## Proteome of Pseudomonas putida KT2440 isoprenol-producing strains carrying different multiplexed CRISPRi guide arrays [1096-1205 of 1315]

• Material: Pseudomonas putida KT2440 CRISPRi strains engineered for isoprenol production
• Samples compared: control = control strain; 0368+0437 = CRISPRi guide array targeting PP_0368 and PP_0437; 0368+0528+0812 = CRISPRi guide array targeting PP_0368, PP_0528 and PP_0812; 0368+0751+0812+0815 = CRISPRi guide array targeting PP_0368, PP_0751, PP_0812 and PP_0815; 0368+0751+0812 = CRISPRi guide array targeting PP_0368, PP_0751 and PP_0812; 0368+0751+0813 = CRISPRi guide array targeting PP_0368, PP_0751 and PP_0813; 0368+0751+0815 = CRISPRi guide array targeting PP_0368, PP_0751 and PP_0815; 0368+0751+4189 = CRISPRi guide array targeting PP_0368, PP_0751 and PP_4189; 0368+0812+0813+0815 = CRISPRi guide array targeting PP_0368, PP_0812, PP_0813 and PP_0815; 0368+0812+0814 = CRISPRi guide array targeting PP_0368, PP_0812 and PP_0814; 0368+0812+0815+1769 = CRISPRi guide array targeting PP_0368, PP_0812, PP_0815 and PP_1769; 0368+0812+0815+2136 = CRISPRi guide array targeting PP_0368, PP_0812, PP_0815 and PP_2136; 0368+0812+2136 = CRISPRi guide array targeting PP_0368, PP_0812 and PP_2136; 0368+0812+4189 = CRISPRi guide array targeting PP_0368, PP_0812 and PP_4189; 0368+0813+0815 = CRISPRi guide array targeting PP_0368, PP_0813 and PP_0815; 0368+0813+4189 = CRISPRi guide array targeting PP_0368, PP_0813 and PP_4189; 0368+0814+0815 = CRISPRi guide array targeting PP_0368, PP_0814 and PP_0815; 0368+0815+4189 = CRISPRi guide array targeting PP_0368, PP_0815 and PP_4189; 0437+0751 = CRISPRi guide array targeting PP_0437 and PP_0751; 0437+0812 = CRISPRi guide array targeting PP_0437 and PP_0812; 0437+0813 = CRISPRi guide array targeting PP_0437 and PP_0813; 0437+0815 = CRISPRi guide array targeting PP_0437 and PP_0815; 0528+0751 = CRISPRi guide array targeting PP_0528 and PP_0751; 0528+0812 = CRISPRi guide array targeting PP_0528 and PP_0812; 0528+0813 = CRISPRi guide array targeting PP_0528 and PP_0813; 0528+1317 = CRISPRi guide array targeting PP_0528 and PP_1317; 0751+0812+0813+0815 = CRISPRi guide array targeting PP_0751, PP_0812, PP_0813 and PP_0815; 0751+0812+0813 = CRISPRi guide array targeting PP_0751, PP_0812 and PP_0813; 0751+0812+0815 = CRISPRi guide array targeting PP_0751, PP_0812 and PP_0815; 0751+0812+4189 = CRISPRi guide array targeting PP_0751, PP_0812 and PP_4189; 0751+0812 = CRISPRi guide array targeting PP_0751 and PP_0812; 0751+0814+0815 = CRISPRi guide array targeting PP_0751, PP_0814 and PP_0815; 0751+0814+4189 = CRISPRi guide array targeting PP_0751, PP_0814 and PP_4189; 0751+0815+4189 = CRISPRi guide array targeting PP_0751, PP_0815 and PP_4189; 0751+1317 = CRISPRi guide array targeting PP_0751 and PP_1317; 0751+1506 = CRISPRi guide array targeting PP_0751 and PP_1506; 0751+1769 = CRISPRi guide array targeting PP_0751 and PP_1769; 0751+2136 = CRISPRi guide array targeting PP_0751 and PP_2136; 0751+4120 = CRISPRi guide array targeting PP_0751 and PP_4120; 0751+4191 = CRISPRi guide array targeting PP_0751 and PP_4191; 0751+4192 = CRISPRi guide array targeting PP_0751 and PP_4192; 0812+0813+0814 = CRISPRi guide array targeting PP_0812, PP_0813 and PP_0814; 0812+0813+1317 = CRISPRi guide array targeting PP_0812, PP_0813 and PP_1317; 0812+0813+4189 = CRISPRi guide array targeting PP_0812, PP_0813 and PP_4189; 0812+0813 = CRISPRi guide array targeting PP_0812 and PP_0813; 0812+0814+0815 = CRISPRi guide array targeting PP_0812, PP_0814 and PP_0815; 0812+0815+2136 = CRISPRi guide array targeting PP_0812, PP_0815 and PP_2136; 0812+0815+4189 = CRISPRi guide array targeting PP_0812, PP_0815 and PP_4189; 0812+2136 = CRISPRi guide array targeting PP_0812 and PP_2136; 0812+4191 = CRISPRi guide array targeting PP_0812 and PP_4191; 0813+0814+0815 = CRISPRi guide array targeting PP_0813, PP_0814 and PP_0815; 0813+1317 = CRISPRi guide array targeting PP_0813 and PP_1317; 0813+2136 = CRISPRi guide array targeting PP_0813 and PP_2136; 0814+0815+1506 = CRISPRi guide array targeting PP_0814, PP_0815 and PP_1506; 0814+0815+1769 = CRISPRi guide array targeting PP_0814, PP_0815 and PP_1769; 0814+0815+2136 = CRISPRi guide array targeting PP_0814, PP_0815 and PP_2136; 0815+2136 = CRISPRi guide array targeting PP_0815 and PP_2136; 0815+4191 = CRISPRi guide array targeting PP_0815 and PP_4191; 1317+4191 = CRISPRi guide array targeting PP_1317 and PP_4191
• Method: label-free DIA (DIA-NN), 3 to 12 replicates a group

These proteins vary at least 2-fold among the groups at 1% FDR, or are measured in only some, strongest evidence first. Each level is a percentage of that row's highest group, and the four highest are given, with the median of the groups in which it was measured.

• 5-aminopentanamidase (davA): 0528+0751 (100), 0437+0813 (96), 0751+4120 (91), 0437+0812 (88), median of 59 (61)
• Urea ABC transporter (urtB): 0814+0815+1506 (100), 0813+2136 (94), 0815+4191 (86), 0368+0751+0812 (82), median of 59 (49)
• Response regulator/TPR domain protein (PP_0768): 0751+0814+0815 (100), 0812+2136 (93), 0812+0815+2136 (92), 0368+0812+0815+2136 (92), median of 59 (71)
• Peptide chain release factor 1 (prfA): 1317+4191 (100), 0815+4191 (92), 0751+1769 (90), 0751+4120 (88), median of 59 (71)
• Selenocysteyl-tRNA-specific translation elongation factor (selB): 0751+0812+0815 (100), 0813+0814+0815 (88), 0812+0814+0815 (86), 0528+0751 (82), median of 59 (46)
• SsrA-binding protein (smpB): 0368+0812+0815+2136 (100), 0812+0815+2136 (99), 0368+0812+0813+0815 (98), 0368+0812+0815+1769 (92), median of 59 (62)
• SAM-dependent methyltransferase (PP_5469): 0751+1769 (100), 0368+0812+4189 (91), 1317+4191 (89), 0812+4191 (89), median of 59 (57)
• Transcriptional regulator SutA RNAP-binding domain-containing protein (PP_5232): 0437+0812 (100), 0812+2136 (84), 0368+0813+4189 (55), 0437+0751 (46), median of 59 (24)
• S-formylglutathione hydrolase (frmC): 0751+4120 (100), 0751+1506 (95), 0437+0751 (91), 0813+2136 (90), median of 46 (52)
• Amino acid ABC transporter, permease protein (PP_5023): 0368+0813+4189 (100), 0812+0813+0814 (92), 0751+0814+4189 (91), 0368+0812+0814 (85), median of 59 (47)
• Transcriptional regulatory protein AlgQ (algQ): 0368+0751+0812 (100), 0368+0814+0815 (98), 0814+0815+1769 (90), 0812+0813+1317 (88), median of 59 (64)
• Adenine phosphoribosyltransferase (apt): 0751+1769 (100), 0751+4120 (86), 0812+0813 (83), 0812+4191 (76), median of 59 (47)
• SPOR domain-containing protein (PP_2449): 0528+0812 (100), 0812+0813+4189 (100), 0368+0751+0812 (95), 0437+0812 (93), median of 59 (73)
• Ribonuclease HI (rnhA): 0437+0813 (100), 0751+4191 (91), 0368+0528+0812 (76), 0368+0812+2136 (75), median of 55 (44)
• UDP-3-O-acylglucosamine N-acyltransferase (lpxD): 0528+0812 (100), 0813+1317 (98), 0812+0815+2136 (95), 0368+0812+4189 (94), median of 59 (60)
• UDP-N-acetylenolpyruvoylglucosamine reductase (murB): 0814+0815+1506 (100), 0368+0813+0815 (90), 0368+0812+4189 (89), 0812+0813+4189 (89), median of 59 (48)
• S-adenosylmethionine:tRNA ribosyltransferase-isomerase (queA): 0751+2136 (100), 0751+4192 (95), 0813+2136 (73), 0368+0812+4189 (64), median of 59 (40)
• DNA-binding transcriptional repressor PaaX(Phenylacetyl-CoA) (paaX): 0812+0814+0815 (100), 0368+0813+0815 (98), 0368+0815+4189 (91), 0368+0812+0815+2136 (89), median of 36 (37)
• Uncharacterized protein (PP_5489): 0814+0815+1506 (100), 0528+0751 (99), 0815+2136 (98), 0368+0528+0812 (92), median of 58 (61)
• Cytochrome c domain-containing protein (PP_0910): 0368+0812+0813+0815 (100), 0812+0815+2136 (94), 0368+0812+0815+2136 (83), 0368+0813+0815 (77), median of 23 (47)
• RND efflux transporter (PP_1517): 0814+0815+2136 (100), 0815+2136 (78), 0812+0815+2136 (57), 0812+2136 (51), median of 18 (34)
• Fe/S biogenesis protein NfuA (nfuA): 0437+0751 (100), 0751+4120 (89), 0751+2136 (86), 0751+1317 (75), median of 59 (55)
• RNA polymerase sigma factor (rpoE): 0437+0751 (100), 0751+0812+0815 (96), 0528+0751 (91), 0437+0812 (88), median of 59 (66)
• AsmA domain-containing protein (PP_0287): 0751+4192 (100), 0751+0812+0815 (100), 0751+0812+0813 (97), 0812+0814+0815 (91), median of 59 (66)
• Branched-chain amino acid ABC transporter, ATP binding protein (PP_0616): 0751+0812+0815 (100), 0751+1317 (53), 0815+4191 (43), 0368+0437 (40), median of 22 (24)
• RNA polymerase-associated protein RapA (rapA): 0751+1506 (100), 0815+4191 (99), 0812+4191 (88), 0368+0812+0815+1769 (88), median of 59 (71)
• CmaX protein (cmaX): 0814+0815+1506 (100), 0815+2136 (96), 0812+0814+0815 (94), 0813+0814+0815 (86), median of 59 (63)
• D-isomer specific 2-hydroxyacid dehydrogenase family protein (PP_4589): 0437+0812 (100), 0528+0812 (85), 0437+0815 (77), 0814+0815+2136 (71), median of 59 (39)
• Phosphatidylglycerol lysyltransferase (PP_1202): 0751+0812+0815 (100), 0751+1506 (95), 0528+1317 (94), 0751+0812+4189 (86), median of 59 (50)
• Aminomethyltransferase (gcvT): 0437+0812 (100), 0751+4192 (99), 0812+0813+1317 (98), 0368+0751+0813 (90), median of 59 (71)
• Probable septum site-determining protein MinC (minC): 0437+0812 (100), 0814+0815+2136 (82), 0437+0813 (69), 0813+1317 (68), median of 53 (40)
• Urea ABC transporter, ATP-binding protein (urtD): 0814+0815+2136 (100), 0815+2136 (89), 0815+4191 (88), 0814+0815+1506 (86), median of 59 (58)
• 2-dehydropantoate 2-reductase (PP_2325): 0368+0814+0815 (100), 0368+0812+0815+2136 (100), 0437+0812 (94), 0812+0815+2136 (94), median of 59 (38)
• ATP synthase subunit c (atpE): 0368+0751+0813 (100), 0368+0751+0812 (98), 0751+0812+4189 (96), 0368+0812+0814 (96), median of 59 (59)
• HlyD family secretion protein (PP_1976): 0368+0812+2136 (100), 0814+0815+2136 (80), 0812+0815+2136 (78), 0815+2136 (76), median of 18 (39)
• Sulfate ABC transporter (sbp-II): 0368+0751+0813 (100), 0368+0751+0812 (86), 0751+1317 (84), 0368+0812+0814 (83), median of 59 (52)
• Lipoprotein (PP_1322): 0368+0751+4189 (100), 0368+0813+4189 (86), 0368+0751+0813 (86), 0437+0812 (85), median of 59 (59)
• Trans-aconitate methyltransferase (tam): 0751+0812+0815 (100), 0751+0812+0813 (97), 0814+0815+1769 (89), 0528+1317 (86), median of 59 (63)
• Terminase (PP_2309): 0813+0814+0815 (100), 0812+0814+0815 (99), 0528+0812 (99), 0368+0814+0815 (99), median of 59 (76)
• Transport permease protein (PP_1778): 0751+0815+4189 (100), 0751+0814+0815 (79), 0368+0437 (74), 0368+0815+4189 (72), median of 48 (44)
• Uncharacterized protein (PP_5651): 0814+0815+1506 (100), 0751+0815+4189 (100), 0368+0812+0813+0815 (99), 0812+0815+4189 (98), median of 56 (69)
• Recombination-associated protein RdgC (rdgC): 0368+0751+0813 (100), 0368+0813+4189 (98), 0368+0751+0812 (91), 0751+0814+4189 (89), median of 59 (65)
• 7,8-dihydroneopterin aldolase (folB): 0368+0812+2136 (100), 0368+0751+4189 (91), 0368+0751+0813 (84), 0751+0814+4189 (84), median of 56 (64)
• Lipopolysaccharide core heptose(I) kinase (waaP): 0437+0812 (100), 0814+0815+2136 (87), 0368+0437 (87), 0368+0812+0814 (87), median of 59 (68)
• Intermembrane phospholipid transport system permease protein MlaE (mlaE): 0751+0812+4189 (100), 0368+0813+4189 (100), 0368+0751+4189 (92), 0368+0812+2136 (91), median of 58 (66)
• Methylenetetrahydrofolate reductase (metF): 0368+0751+4189 (100), 0814+0815+1506 (93), 0751+4191 (87), 0751+1506 (83), median of 59 (60)
• 2Fe-2S ferredoxin (fdx): 0751+1317 (100), 0812+0813+1317 (87), 0812+0815+4189 (85), 0528+1317 (84), median of 37 (43)
• Small-conductance mechanosensitive channel (cmpX): 0751+0812+0815 (100), 0368+0814+0815 (94), 0437+0813 (83), 0813+2136 (81), median of 59 (62)
• Rubredoxin-NAD(+) reductase (alkT): 0437+0815 (100), 0368+0812+0815+2136 (99), 0368+0813+0815 (99), 0368+0437 (97), median of 59 (60)
• DUF1883 domain-containing protein (PP_3825): 0812+0815+2136 (100), 0751+4192 (95), 0751+0812+0815 (94), 0368+0812+0815+1769 (91), median of 58 (79)
• Glycine cleavage system H protein 2 (gcvH2): 0437+0751 (100), 0528+0813 (95), 0528+1317 (92), 0437+0812 (90), median of 59 (63)
• phosphoenolpyruvate--protein phosphotransferase (ptsP): 0751+0812+0815 (100), 0812+0814+0815 (95), 0813+0814+0815 (92), 0751+0814+0815 (86), median of 59 (70)
• L-threonine aldolase (ltaE): 0814+0815+1769 (100), 0751+4191 (93), 0751+0812+0813 (85), 0815+4191 (81), median of 59 (64)
• Cadmium translocating P-type ATPase (cadA-II): 0815+4191 (100), 0812+0813 (90), 0751+4192 (83), 0751+1506 (81), median of 45 (38)
• Sensor histidine kinase (PP_0769): 0751+1317 (100), 0812+0815+2136 (95), 0368+0812+0815+2136 (91), 0368+0751+0813 (87), median of 59 (59)
• Leucine dehydrogenase (ldh): 0812+0814+0815 (100), 0368+0751+0815 (99), 0528+0812 (83), 0368+0812+0813+0815 (82), median of 36 (48)
• 5-oxoprolinase subunit A 2 (pxpA2): 0368+0812+0814 (100), 0528+0813 (98), 0368+0751+0812 (95), 0368+0751+0815 (93), median of 58 (61)
• Acyl-CoA dehydrogenase family protein (PP_0370): 0368+0812+2136 (100), 0368+0812+0815+2136 (81), 0368+0751+4189 (80), 0368+0437 (79), median of 59 (62)
• Activator of NRII(GlnL/NtrB) phosphatase (glnK): 0528+0751 (100), 0812+0815+4189 (81), 0528+0813 (79), 0528+1317 (74), median of 59 (55)
• Ribosomal RNA small subunit methyltransferase C (rsmC): 0528+0812 (100), 0437+0751 (99), 0812+0813+0814 (90), 0751+0812 (89), median of 59 (64)
• Uncharacterized protein (PP_5576): 0368+0812+2136 (100), 0528+0812 (90), 0814+0815+2136 (83), 0528+0813 (79), median of 59 (58)
• Triosephosphate isomerase (tpiA): 0751+4120 (100), 0751+0812 (98), 0751+1317 (96), 0751+2136 (92), median of 59 (74)
• Protein-export membrane protein SecF (secF): 0368+0751+0813 (100), 0368+0813+4189 (99), 0812+2136 (95), 0368+0812+0814 (95), median of 59 (70)
• Dipeptide ABC transporter, binding subunit (dppF): 0368+0751+0812 (100), 0368+0812+0815+1769 (95), 0812+0813 (94), 0813+1317 (89), median of 57 (59)
• Thiol:disulfide interchange protein (dsbA): 0368+0814+0815 (100), 0812+0813+0814 (92), 0368+0812+2136 (90), 0368+0812+0814 (89), median of 59 (67)
• Cyclic pyranopterin monophosphate synthase (moaC): 0815+2136 (100), 0812+0814+0815 (79), 0368+0751+0812 (77), 0368+0751+0812+0815 (74), median of 54 (34)
• Protein PilJ (pilJ): 0751+0814+4189 (100), 0368+0751+4189 (100), 0368+0751+0815 (100), 0528+0812 (99), median of 33 (71)
• Arginine N-succinyltransferase, subunit alpha (astA-II): 0528+1317 (100), 0368+0812+0815+1769 (98), 0812+4191 (97), 0751+4120 (96), median of 59 (63)
• Aminomethyltransferase folate-binding domain-containing protein (PP_1423): 0751+4191 (100), 0751+4120 (88), 0437+0751 (87), 0751+1506 (86), median of 59 (62)
• Adenine deaminase (PP_0591): 0368+0751+0812 (100), 0751+0812 (96), 0813+2136 (93), 0812+0813 (92), median of 59 (72)
• Putative ATP-dependent zinc protease domain-containing protein (PP_2332): 0368+0812+0814 (100), 0368+0751+0812 (68), 0812+0813+0814 (54), 0368+0751+4189 (48), median of 32 (25)
• nicotinate-nucleotide diphosphorylase (carboxylating) (nadC): 0751+1769 (100), 0812+0813 (98), 0437+0751 (98), 0751+0812 (96), median of 59 (76)
• Probable cysteine desulfurase (csdA): 0751+0812+0815 (100), 0751+0812+0813 (93), 0751+0812+0813+0815 (90), 0751+0812 (87), median of 59 (68)
• ABC transporter-ATP binding subunit (yadG): 0812+2136 (100), 0751+4192 (96), 0815+4191 (89), 0368+0528+0812 (88), median of 59 (70)
• Glutathione S-transferase family protein (PP_1347): 0814+0815+1506 (100), 0815+2136 (93), 0368+0751+0815 (89), 0813+1317 (84), median of 59 (65)
• Aminopyrimidine aminohydrolase (pet): 0751+1506 (100), 0437+0812 (98), 0528+0812 (91), 0437+0815 (88), median of 59 (41)
• Metalloprotease TldD/E C-terminal domain-containing protein (PP_4950): 0814+0815+1506 (100), 0528+0751 (96), 0368+0751+0815 (95), 0751+0812+4189 (90), median of 59 (72)
• Oxidoreductase, FAD-binding (PP_5154): 0813+0814+0815 (100), 0751+0812+0815 (97), 0368+0751+0815 (97), 0751+0812 (95), median of 59 (71)
• Iron-sulfur cluster assembly protein CyaY (cyaY): 0368+0812+2136 (100), 0812+2136 (93), 0368+0812+4189 (87), 0437+0813 (85), median of 59 (61)
• Phosphate acetyltransferase (pta): 0812+0813+0814 (100), 0368+0751+0813 (89), 0812+0813+1317 (86), 0368+0813+4189 (86), median of 59 (70)
• Metal ion transporter (PP_5322): 0751+2136 (100), 0751+1317 (93), 0751+4191 (85), 0368+0751+0815 (84), median of 59 (69)
• Endoribonuclease (PP_2247): 0368+0751+0815 (100), 0368+0813+0815 (82), 0813+0814+0815 (73), 0368+0812+0813+0815 (69), median of 36 (37)
• Bacterioferritin (bfr-I): 0751+4120 (100), 0751+0812+0815 (93), 0751+0812 (92), 0528+0751 (84), median of 59 (63)
• PNPLA domain-containing protein (PP_2305): 0751+0812+0815 (100), 0751+0812+0813 (93), 0813+0814+0815 (92), 0814+0815+1769 (90), median of 59 (58)
• Flagellar motor rotation protein (motB): 0368+0814+0815 (100), 0812+0815+2136 (90), 0437+0815 (89), 0368+0812+0814 (89), median of 59 (72)
• Formate dehydrogenase iron-sulfur subunit (fdoH): 0437+0815 (100), 0368+0814+0815 (99), 0812+0813 (96), 0813+0814+0815 (89), median of 59 (62)
• Ribosomal RNA small subunit methyltransferase E (PP_5019): 0812+2136 (100), 0751+4192 (84), 0368+0813+4189 (69), 0368+0751+4189 (63), median of 33 (51)
• Nicotinamide-nucleotide amidohydrolase PncC (pncC): 0814+0815+2136 (100), 0437+0815 (98), 0814+0815+1506 (93), 0368+0812+0815+2136 (92), median of 59 (64)
• Probable potassium transport system protein Kup (kup): 0437+0812 (100), 0437+0815 (88), 0368+0813+0815 (75), 0528+1317 (75), median of 38 (38)
• Putative phosphoenolpyruvate synthase regulatory protein (PP_2081): 0813+2136 (100), 0751+0812+0815 (99), 0368+0528+0812 (95), 0528+0812 (89), median of 59 (70)
• Methyl-accepting chemotaxis transducer (PP_2310): 0812+0814+0815 (100), 0368+0751+0813 (98), 0368+0812+0815+1769 (95), 0751+0814+0815 (90), median of 59 (66)
• Large-conductance mechanosensitive channel (mscL): 0813+0814+0815 (100), 0814+0815+1769 (96), 0814+0815+1506 (95), 0812+0814+0815 (91), median of 59 (69)
• Flagellar protein FliL (fliL): 0368+0812+2136 (100), 0368+0812+0815+2136 (89), 0812+0815+2136 (86), 0812+0813+1317 (85), median of 44 (52)
• Lipoprotein releasing system, permease protein (lolE): 0751+4192 (100), 0813+2136 (86), 0814+0815+1506 (84), 0751+4191 (84), median of 59 (53)
• Universal stress protein (PP_2326): 0528+1317 (100), 0368+0751+0815 (93), 0437+0815 (93), 0813+0814+0815 (92), median of 38 (53)
• Glutaredoxin domain-containing protein (PP_1822): 0814+0815+1506 (100), 0751+1506 (100), 0751+4120 (88), 0751+4192 (81), median of 54 (51)
• Transcriptional regulator MvaT, P16 subunit (PP_2947): 0751+4120 (100), 0528+0813 (99), 0751+0812+0815 (93), 0437+0751 (87), median of 59 (62)
• UDP-N-acetylmuramate--L-alanine ligase (murC): 0751+0812+0815 (100), 0814+0815+2136 (94), 0528+0812 (92), 0812+0815+2136 (89), median of 59 (74)
• Xanthine dehydrogenase subunit XdhB (xdhB): 0812+0814+0815 (100), 0751+0812+0815 (94), 0751+4120 (92), 0812+0813+0814 (92), median of 59 (77)
• Small ribosomal subunit protein uS19 (rpsS): 0751+2136 (100), 0751+1506 (92), control (92), 0437+0751 (87), median of 59 (69)
• Glutathione reductase (gor): 0751+1317 (100), 0437+0751 (98), 0368+0812+0815+2136 (95), 0751+0812+0813 (95), median of 59 (80)
• Catabolite repressor-activator, DNA-binding transcriptional dual regulator (cra): 0815+4191 (100), 0751+1317 (94), 0751+2136 (92), 0751+0812+0815 (90), median of 59 (71)
• Cytochrome c-type biogenesis protein (cycH): 0751+1506 (100), 0813+1317 (93), 0751+0812+0815 (87), 0437+0815 (82), median of 59 (63)
• Aldehyde dehydrogenase (calB): 0751+2136 (100), 0815+4191 (100), 1317+4191 (93), 0368+0815+4189 (93), median of 58 (56)
• Molybdopterin-synthase adenylyltransferase (moeB): 0815+2136 (100), 0813+0814+0815 (98), 0751+0815+4189 (89), 0751+0812+4189 (82), median of 59 (53)
• Membrane fusion protein (MFP) family protein (PP_0166): 0751+4192 (100), 0751+4191 (90), 0815+2136 (90), 0812+0814+0815 (89), median of 59 (73)
• Oxidoreductase with FAD/NAD(P)-binding domain (yhiN): 0751+4120 (100), 0751+1769 (85), 0437+0751 (81), 0812+0813 (73), median of 32 (37)
• Na(+)/H(+) antiporter NhaA 2 (nhaA2): 0368+0812+2136 (100), 0368+0812+4189 (95), 0751+2136 (94), 0751+1769 (92), median of 53 (79)
• Glutathione peroxidase (PP_0777): 0812+4191 (100), 0437+0751 (99), 0528+1317 (98), 0528+0751 (97), median of 59 (68)
• Glycine oxidase (thiO): 0813+0814+0815 (100), 0815+2136 (94), 0814+0815+1506 (86), 0812+0814+0815 (84), median of 59 (64)